Title: Metabolite levels in human 8988T pancreatic cancer cells given α-ketoglutarate or dimethyl-α-ketoglutarate

Human 8988T pancreatic cancer cells were exposed for 3 hours to one of three treatments: vehicle (methyl acetate), 1 mM α-ketoglutarate (disodium salt) or 1 mM dimethyl-α-ketoglutarate. Dimethyl-α-ketoglutarate is widely used as a supposedly cell-permeable form of α-ketoglutarate. In aqueous medium, however, it hydrolyses quickly to mono-methyl-α-ketoglutarate and free α-ketoglutarate. Contrary to the usual assumption that membranes are impermeable to it, the study found that free α-ketoglutarate is taken up by many cell lines. Comparing the ester with the free acid therefore separates effects of α-ketoglutarate itself from effects specific to the ester.

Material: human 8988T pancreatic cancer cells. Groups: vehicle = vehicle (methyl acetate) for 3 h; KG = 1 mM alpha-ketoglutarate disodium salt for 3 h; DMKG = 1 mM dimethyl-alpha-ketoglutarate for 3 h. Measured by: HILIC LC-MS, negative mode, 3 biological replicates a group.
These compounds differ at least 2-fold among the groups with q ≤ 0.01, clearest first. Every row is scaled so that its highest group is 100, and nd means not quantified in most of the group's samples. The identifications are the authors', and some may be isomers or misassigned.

Metabolite	vehicle	KG	DMKG
2-Oxoglutaric acid	3	100	63
Succinic acid	14	100	82
Fumaric acid	17	28	100
D-2-Hydroxyglutaric acid	23	37	100
Argininosuccinic acid	22	25	100
Malic acid	20	35	100
2-Oxoadipic acid	33	36	100
Cystine	100	34	29
Aspartic acid	43	46	100

2-Oxoglutarate rises with both treatments, and succinate is highest with the free acid, consistent with uptake of the acid and its conversion to succinate. Fumarate, malate, aspartate, argininosuccinate, 2-oxoadipate and 2-hydroxyglutarate peak only with the ester, pointing to ester-specific effects on mitochondrial and α-keto acid metabolism. Cystine is highest in vehicle-treated cells and lower under both treatments.